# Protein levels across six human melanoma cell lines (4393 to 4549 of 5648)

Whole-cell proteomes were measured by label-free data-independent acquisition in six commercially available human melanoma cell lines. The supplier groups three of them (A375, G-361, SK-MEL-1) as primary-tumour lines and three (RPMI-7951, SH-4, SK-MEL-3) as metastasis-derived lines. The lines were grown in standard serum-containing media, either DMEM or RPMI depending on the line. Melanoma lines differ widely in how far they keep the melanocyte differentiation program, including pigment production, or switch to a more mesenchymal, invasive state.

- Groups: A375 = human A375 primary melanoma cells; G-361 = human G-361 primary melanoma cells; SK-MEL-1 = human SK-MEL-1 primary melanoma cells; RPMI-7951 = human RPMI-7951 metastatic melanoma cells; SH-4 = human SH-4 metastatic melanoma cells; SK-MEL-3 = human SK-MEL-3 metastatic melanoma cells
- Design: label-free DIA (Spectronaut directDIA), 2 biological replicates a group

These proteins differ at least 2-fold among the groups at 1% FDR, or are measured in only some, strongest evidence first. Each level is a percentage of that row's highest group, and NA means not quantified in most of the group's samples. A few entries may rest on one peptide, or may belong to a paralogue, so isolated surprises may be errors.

| gene | accession | name | A375 | G-361 | SK-MEL-1 | RPMI-7951 | SH-4 | SK-MEL-3 |
| --- | --- | --- | --- | --- | --- | --- | --- | --- |
| NARS1 | O43776 | Asparagine--tRNA ligase, cytoplasmic | 64 | 100 | 68 | 49 | 61 | 47 |
| WDR35 | Q9P2L0 | WD repeat-containing protein 35 | 100 | 57 | 42 | 64 | 26 | 62 |
| TAF1 | P21675 | Transcription initiation factor TFIID subunit 1 | 83 | 46 | 47 | 100 | 48 | 36 |
| TTI2 | Q6NXR4 | TELO2-interacting protein 2 | 100 | 45 | 72 | 47 | 60 | 74 |
| SEC62 | Q99442 | Translocation protein SEC62 | 29 | 66 | 57 | 68 | 89 | 100 |
| HBS1L | Q9Y450 | HBS1-like protein | 69 | 100 | 61 | 88 | 42 | 76 |
| TBL3 | Q12788 | Transducin beta-like protein 3 | 100 | 67 | 47 | 59 | 58 | 61 |
| CLN3 | Q13286 | Battenin | 26 | 58 | 73 | 22 | 64 | 100 |
| UBTF | P17480 | Nucleolar transcription factor 1 | 89 | 47 | 63 | 100 | 98 | 67 |
| WDR36 | Q8NI36 | WD repeat-containing protein 36 | 99 | 78 | 50 | 100 | 58 | 72 |
| RAB11FIP2 | Q7L804 | Rab11 family-interacting protein 2 | 94 | 35 | 100 | 47 | 66 | 31 |
| WAC | Q9BTA9 | WW domain-containing adapter protein with coiled-coil | 75 | 50 | 100 | 99 | 85 | 44 |
| ABHD6 | Q9BV23 | Monoacylglycerol lipase ABHD6 | 46 | 100 | 34 | 39 | 34 | 73 |
| HNRNPH3 | P31942 | Heterogeneous nuclear ribonucleoprotein H3 | 55 | 56 | 48 | 100 | 40 | 46 |
| EGLN1 | Q9GZT9 | Egl nine homolog 1 | 47 | 40 | 48 | 39 | 100 | 50 |
| KLF13 | Q9Y2Y9 | Krueppel-like factor 13 | NA | 32 | 34 | 100 | 35 | 23 |
| RBBP9 | O75884 | Serine hydrolase RBBP9 | 70 | 59 | 42 | 70 | 80 | 100 |
| ACVR1 | Q04771 | Activin receptor type-1 | 56 | 46 | 73 | 94 | 39 | 100 |
| KCTD10 | Q9H3F6 | BTB/POZ domain-containing adapter for CUL3-mediated RhoA degradation protein 3 | 32 | 77 | 47 | 100 | 70 | 48 |
| APOO | Q9BUR5 | MICOS complex subunit MIC26 | 52 | 39 | 100 | 41 | 78 | 76 |
| PPME1 | Q9Y570 | Protein phosphatase methylesterase 1 | 80 | 100 | 76 | 55 | 44 | 68 |
| WASL | O00401 | Actin nucleation-promoting factor WASL | 41 | 95 | 100 | 44 | 71 | 62 |
| BBX | Q8WY36 | HMG box transcription factor BBX | 70 | 90 | 48 | 76 | 100 | 35 |
| RBM17 | Q96I25 | Splicing factor 45 | 92 | 65 | 72 | 100 | 73 | 39 |
| PRKCE | Q02156 | Protein kinase C epsilon type | 34 | 74 | 66 | 41 | 53 | 100 |
| TRIP11 | Q15643 | Thyroid receptor-interacting protein 11 | 60 | 74 | 40 | 100 | 63 | 75 |
| FAM219A | Q8IW50 | Protein FAM219A | 51 | 21 | 30 | 100 | 45 | 61 |
| PLEKHM1 | Q9Y4G2 | Pleckstrin homology domain-containing family M member 1 | 37 | 100 | 76 | 39 | 37 | 72 |
| ACTMAP | Q5BKX5 | Actin maturation protease | 100 | 56 | 36 | 40 | 83 | 34 |
| CFAP298 | P57076 | Cilia- and flagella-associated protein 298 | 100 | 55 | 78 | 64 | 50 | 44 |
| SUN1 | O94901 | SUN domain-containing protein 1 | 24 | 41 | 34 | 100 | 33 | 63 |
| MAPK1 | P28482 | Mitogen-activated protein kinase 1 | 46 | 100 | 74 | 55 | 63 | 86 |
| LASP1 | Q14847 | LIM and SH3 domain protein 1 | 46 | 64 | 34 | 100 | 52 | 98 |
| TNFAIP8 | O95379 | Tumor necrosis factor alpha-induced protein 8 | 94 | 48 | NA | 100 | 21 | NA |
| SLC12A2 | P55011 | Solute carrier family 12 member 2 | 100 | 54 | 72 | 36 | 88 | 69 |
| PUSL1 | Q8N0Z8 | tRNA pseudouridine synthase-like 1 | 21 | 35 | 100 | 31 | 59 | 46 |
| BAG6 | P46379 | Large proline-rich protein BAG6 | 46 | 64 | 87 | 51 | 61 | 100 |
| TMEM179B | Q7Z7N9 | Transmembrane protein 179B | 100 | 41 | 40 | 36 | 38 | 58 |
| RAPH1 | Q70E73 | Ras-associated and pleckstrin homology domains-containing protein 1 | 48 | 60 | 40 | 100 | 49 | 37 |
| UFM1 | P61960 | Ubiquitin-fold modifier 1 | 60 | 94 | 47 | 52 | 42 | 100 |
| OXSR1 | O95747 | Serine/threonine-protein kinase OSR1 | 84 | 100 | 43 | 94 | 75 | 72 |
| ESYT1 | Q9BSJ8 | Extended synaptotagmin-1 | 40 | 58 | 41 | 99 | 45 | 100 |
| NUP88 | Q99567 | Nuclear pore complex protein Nup88 | 100 | 79 | 47 | 84 | 62 | 55 |
| TIMM10B | Q9Y5J6 | Mitochondrial import inner membrane translocase subunit Tim10 B | 50 | 100 | 83 | 31 | 68 | 87 |
| SETD6 | Q8TBK2 | N-lysine methyltransferase SETD6 | 100 | 60 | 31 | NA | 42 | 26 |
| POP1 | Q99575 | Ribonucleases P/MRP protein subunit POP1 | 75 | 100 | 51 | 42 | 63 | 53 |
| LARS1 | Q9P2J5 | Leucine--tRNA ligase, cytoplasmic | 100 | 58 | 53 | 44 | 64 | 46 |
| TOP3B | O95985 | DNA topoisomerase 3-beta-1 | 100 | 84 | 35 | 57 | 69 | 34 |
| MRPL4 | Q9BYD3 | Large ribosomal subunit protein uL4m | 64 | 100 | 81 | 47 | 90 | 73 |
| CD59 | P13987 | CD59 glycoprotein | 51 | 55 | 100 | 57 | 42 | 89 |
| TUBG1 | P23258 | Tubulin gamma-1 chain | 100 | 54 | 72 | 46 | 60 | 52 |
| SNRPE | P62304 | Small nuclear ribonucleoprotein E | 100 | 62 | 53 | 86 | 56 | 50 |
| KDM1A | O60341 | Lysine-specific histone demethylase 1A | 100 | 62 | 50 | 85 | 61 | 39 |
| GRB2 | P62993 | Growth factor receptor-bound protein 2 | 49 | 52 | 100 | 39 | 58 | 98 |
| RBM26 | Q5T8P6 | RNA-binding protein 26 | 94 | 50 | 58 | 100 | 47 | 53 |
| DDX54 | Q8TDD1 | ATP-dependent RNA helicase DDX54 | 83 | 100 | 47 | 43 | 51 | 74 |
| PYM1 | Q9BRP8 | Partner of Y14 and mago | 100 | 62 | 54 | 47 | 56 | 73 |
| DYM | Q7RTS9 | Dymeclin | 51 | 80 | 76 | 94 | 100 | 39 |
| NLN | Q9BYT8 | Neurolysin, mitochondrial | 47 | 96 | 76 | 72 | 100 | 83 |
| PHF23 | Q9BUL5 | PHD finger protein 23 | 100 | 60 | 41 | 67 | 53 | 78 |
| SNX33 | Q8WV41 | Sorting nexin-33 | 94 | 100 | 73 | 79 | 39 | 51 |
| DPH5 | Q9H2P9 | Diphthine methyl ester synthase | 66 | 100 | 52 | 44 | 48 | 73 |
| CHLSN | Q9BRJ6 | Protein cholesin | 48 | 100 | 77 | 74 | 60 | 79 |
| PET100 | P0DJ07 | Protein PET100 homolog, mitochondrial | 39 | 70 | 98 | 64 | 100 | 90 |
| CEBPZOS | A8MTT3 | Protein CEBPZOS | 38 | 100 | 73 | 26 | 71 | 57 |
| SH3BP1 | Q9Y3L3 | SH3 domain-binding protein 1 | 39 | 65 | 100 | 49 | 46 | 48 |
| ARHGAP26 | Q9UNA1 | Rho GTPase-activating protein 26 | 100 | 21 | 45 | 62 | 29 | 43 |
| IMPDH1 | P20839 | Inosine-5'-monophosphate dehydrogenase 1 | 68 | 77 | 67 | 58 | 100 | 46 |
| PPP3R1 | P63098 | Calcineurin subunit B type 1 | 41 | 48 | 100 | 83 | 55 | 49 |
| TNIP1 | Q15025 | TNFAIP3-interacting protein 1 | 100 | 36 | 56 | 47 | 63 | 37 |
| ZNF592 | Q92610 | Zinc finger protein 592 | 87 | 43 | 42 | 100 | 44 | 69 |
| FNBP4 | Q8N3X1 | Formin-binding protein 4 | 88 | 88 | 45 | 100 | 58 | 69 |
| CTPS1 | P17812 | CTP synthase 1 | 100 | 44 | 56 | 58 | 72 | 72 |
| FNBP1 | Q96RU3 | Formin-binding protein 1 | 73 | 100 | 40 | 65 | 59 | 61 |
| WASF2 | Q9Y6W5 | Actin-binding protein WASF2 | 47 | 71 | 90 | 100 | 74 | 49 |
| FAM161A | Q3B820 | Protein FAM161A | NA | 100 | 38 | 33 | 51 | 23 |
| CHMP3 | Q9Y3E7 | Charged multivesicular body protein 3 | 45 | 100 | 61 | 76 | 89 | 93 |
| SLC30A7 | Q8NEW0 | Zinc transporter 7 | 68 | 58 | 49 | 82 | 41 | 100 |
| NLE1 | Q9NVX2 | Notchless protein homolog 1 | 89 | 100 | 61 | 46 | 60 | 83 |
| AEBP2 | Q6ZN18 | Zinc finger protein AEBP2 | 66 | 79 | 93 | 38 | 100 | 69 |
| PRKDC | P78527 | DNA-dependent protein kinase catalytic subunit | 94 | 71 | 79 | 100 | 77 | 48 |
| GON7 | Q9BXV9 | EKC/KEOPS complex subunit GON7 | 46 | 62 | 44 | 61 | 100 | 63 |
| RHBDD2 | Q6NTF9 | Rhomboid domain-containing protein 2 | 33 | 100 | 23 | 44 | 79 | 45 |
| NOB1 | Q9ULX3 | RNA-binding protein NOB1 | 100 | 44 | 42 | 56 | 41 | 55 |
| FZD3 | Q9NPG1 | Frizzled-3 | 62 | 92 | 82 | 43 | 53 | 100 |
| DNMT1 | P26358 | DNA (cytosine-5)-methyltransferase 1 | 56 | 39 | 80 | 100 | 88 | 54 |
| VPS50 | Q96JG6 | Syndetin | 51 | 87 | 59 | 47 | 80 | 100 |
| NUMB | P49757 | Protein numb homolog | 47 | 42 | 55 | 100 | 41 | 36 |
| EPB41L3 | Q9Y2J2 | Band 4.1-like protein 3 | 43 | 86 | 87 | 100 | 98 | 73 |
| CDC27 | P30260 | Cell division cycle protein 27 homolog | 46 | 81 | 72 | 51 | 100 | 71 |
| HCFC1 | P51610 | Host cell factor 1 | 100 | 54 | 64 | 71 | 49 | 46 |
| TTC5 | Q8N0Z6 | Tetratricopeptide repeat protein 5 | 70 | 100 | 57 | 46 | 77 | 44 |
| TRAF4 | Q9BUZ4 | TNF receptor-associated factor 4 | 66 | 50 | 100 | 26 | 77 | 22 |
| TMEM50B | P56557 | Transmembrane protein 50B | 45 | 25 | 52 | 50 | 100 | 72 |
| MPST | P25325 | 3-mercaptopyruvate sulfurtransferase | 41 | 100 | 43 | 50 | 95 | 48 |
| SMC3 | Q9UQE7 | Structural maintenance of chromosomes protein 3 | 78 | 61 | 100 | 100 | 75 | 45 |
| SMC1A | Q14683 | Structural maintenance of chromosomes protein 1A | 67 | 58 | 94 | 100 | 77 | 43 |
| MRE11 | P49959 | Double-strand break repair protein MRE11 | 80 | 50 | 100 | 95 | 61 | 69 |
| HNRNPR | O43390 | Heterogeneous nuclear ribonucleoprotein R | 100 | 66 | 68 | 86 | 47 | 43 |
| SAC3D1 | A6NKF1 | SAC3 domain-containing protein 1 | 100 | 32 | 66 | 95 | 77 | 80 |
| SEC23A | Q15436 | Protein transport protein Sec23A | 54 | 84 | 63 | 100 | 45 | 44 |
| DDX39A | O00148 | ATP-dependent RNA helicase DDX39A | 100 | 56 | 81 | 72 | 46 | 48 |
| NIPBL | Q6KC79 | Nipped-B-like protein | 72 | 85 | 91 | 100 | 77 | 40 |
| OLFM1 | Q99784 | Noelin | NA | 100 | NA | NA | NA | 32 |
| CGNL1 | Q0VF96 | Cingulin-like protein 1 | NA | 50 | NA | 58 | 21 | 100 |
| EIF4EBP2 | Q13542 | Eukaryotic translation initiation factor 4E-binding protein 2 | NA | 42 | 79 | 33 | 100 | 41 |
| RAB7A | P51149 | Ras-related protein Rab-7a | 36 | 90 | 100 | 47 | 82 | 100 |
| ALDH9A1 | P49189 | 4-trimethylaminobutyraldehyde dehydrogenase | 65 | 57 | 64 | 60 | 100 | 47 |
| YAF2 | Q8IY57 | YY1-associated factor 2 | 91 | 63 | 23 | 100 | 79 | 39 |
| PTBP3 | O95758 | Polypyrimidine tract-binding protein 3 | 52 | 100 | 62 | 46 | 33 | 32 |
| UTP11 | Q9Y3A2 | Probable U3 small nucleolar RNA-associated protein 11 | 89 | 100 | 44 | 51 | 66 | 51 |
| VPS37C | A5D8V6 | Vacuolar protein sorting-associated protein 37C | 100 | 50 | 76 | 59 | 71 | 43 |
| SLC12A6 | Q9UHW9 | Solute carrier family 12 member 6 | 35 | 58 | 100 | 58 | 38 | 22 |
| TCIRG1 | Q13488 | V-type proton ATPase 116 kDa subunit a 3 | 40 | 36 | 28 | 53 | 100 | 29 |
| NUP153 | P49790 | Nuclear pore complex protein Nup153 | 66 | 47 | 58 | 100 | 63 | 40 |
| RNF25 | Q96BH1 | E3 ubiquitin-protein ligase RNF25 | 46 | 100 | 80 | 83 | 74 | 91 |
| OSGEP | Q9NPF4 | tRNA N6-adenosine threonylcarbamoyltransferase | 47 | 47 | 66 | 74 | 100 | 62 |
| ARPC2 | O15144 | Actin-related protein 2/3 complex subunit 2 | 47 | 100 | 73 | 99 | 89 | 81 |
| AKR7A2 | O43488 | Aflatoxin B1 aldehyde reductase member 2 | 96 | 96 | 86 | 76 | 43 | 100 |
| TRIM11 | Q96F44 | E3 ubiquitin-protein ligase TRIM11 | 52 | 57 | 44 | 64 | 100 | 75 |
| PLXNA1 | Q9UIW2 | Plexin-A1 | 100 | 56 | 53 | 77 | 67 | 43 |
| KRIT1 | O00522 | Krev interaction trapped protein 1 | 29 | 93 | 52 | 45 | 65 | 100 |
| CFL2 | Q9Y281 | Cofilin-2 | 45 | 58 | 77 | 100 | 78 | 65 |
| CIC | Q96RK0 | Protein capicua homolog | 50 | 58 | 43 | 100 | 35 | 40 |
| GID4 | Q8IVV7 | Glucose-induced degradation protein 4 homolog | 55 | 46 | 32 | 31 | 38 | 100 |
| NAB2 | Q15742 | NGFI-A-binding protein 2 | 91 | 100 | 48 | 50 | 60 | 93 |
| RFC2 | P35250 | Replication factor C subunit 2 | 55 | 42 | 100 | 66 | 73 | 46 |
| LLPH | Q9BRT6 | Protein LLP homolog | 69 | 100 | 66 | 41 | 60 | 71 |
| ZWILCH | Q9H900 | Protein zwilch homolog | 54 | 59 | 100 | 58 | 62 | 40 |
| SLC39A7 | Q92504 | Zinc transporter SLC39A7 | 32 | 79 | 65 | 100 | 85 | 94 |
| ECHDC1 | Q9NTX5 | Ethylmalonyl-CoA decarboxylase | 47 | 64 | 79 | 91 | 47 | 100 |
| LZTFL1 | Q9NQ48 | Leucine zipper transcription factor-like protein 1 | 100 | 97 | 49 | 68 | 42 | 76 |
| SPRED2 | Q7Z698 | Sprouty-related, EVH1 domain-containing protein 2 | 48 | 100 | 43 | 41 | 84 | 85 |
| PYCR2 | Q96C36 | Pyrroline-5-carboxylate reductase 2 | 91 | 42 | 60 | 41 | 100 | 61 |
| ACOT7 | O00154 | Cytosolic acyl coenzyme A thioester hydrolase | 87 | 69 | 95 | 50 | 65 | 100 |
| JMY | Q8N9B5 | Junction-mediating and -regulatory protein | 100 | 27 | 24 | 28 | 55 | 40 |
| CRYZ | Q08257 | Quinone oxidoreductase | 51 | 100 | 56 | 68 | 40 | 68 |
| GSKIP | Q9P0R6 | GSK3B-interacting protein | 73 | 80 | 38 | 53 | 100 | 51 |
| IPO4 | Q8TEX9 | Importin-4 | 95 | 50 | 91 | 66 | 100 | 57 |
| RELCH | Q9P260 | RAB11-binding protein RELCH | 58 | 100 | 60 | 61 | 46 | 77 |
| GABARAPL2 | P60520 | Gamma-aminobutyric acid receptor-associated protein-like 2 | 43 | 48 | 100 | 43 | 60 | 44 |
| GFM2 | Q969S9 | Ribosome-releasing factor 2, mitochondrial | 100 | 86 | 74 | 45 | 74 | 83 |
| SRSF4 | Q08170 | Serine/arginine-rich splicing factor 4 | 82 | 60 | 72 | 100 | 36 | 32 |
| MAT2B | Q9NZL9 | Methionine adenosyltransferase 2 subunit beta | 99 | 48 | 73 | 61 | 100 | 78 |
| TRIM27 | P14373 | Zinc finger protein RFP | 90 | 82 | 35 | 70 | 55 | 100 |
| VKORC1 | Q9BQB6 | Vitamin K epoxide reductase complex subunit 1 | 43 | 38 | 31 | 100 | 59 | 91 |
| EZH2 | Q15910 | Histone-lysine N-methyltransferase EZH2 | 54 | 47 | 96 | 67 | 100 | 81 |
| WDR24 | Q96S15 | GATOR2 complex protein WDR24 | 100 | 53 | 50 | 54 | 28 | 67 |
| PSTPIP2 | Q9H939 | Proline-serine-threonine phosphatase-interacting protein 2 | NA | 35 | 100 | 37 | NA | 21 |
| RAB18 | Q9NP72 | Ras-related protein Rab-18 | 34 | 60 | 70 | 100 | 67 | 75 |
| BRWD1 | Q9NSI6 | Bromodomain and WD repeat-containing protein 1 | 35 | 81 | 96 | 100 | 49 | 44 |
| WDR46 | O15213 | WD repeat-containing protein 46 | 58 | 100 | 41 | 63 | 56 | 43 |
| SRGAP2 | O75044 | SLIT-ROBO Rho GTPase-activating protein 2 | 100 | 36 | 36 | 53 | 57 | 64 |
| DRG1 | Q9Y295 | Developmentally-regulated GTP-binding protein 1 | 64 | 100 | 63 | 82 | 49 | 67 |
| TEX30 | Q5JUR7 | Testis-expressed protein 30 | 40 | 84 | 70 | 48 | 100 | 59 |
| CUEDC1 | Q9NWM3 | CUE domain-containing protein 1 | 100 | 32 | 49 | 48 | 77 | 51 |
| DTNBP1 | Q96EV8 | Dysbindin | 49 | 49 | 100 | 37 | 79 | 46 |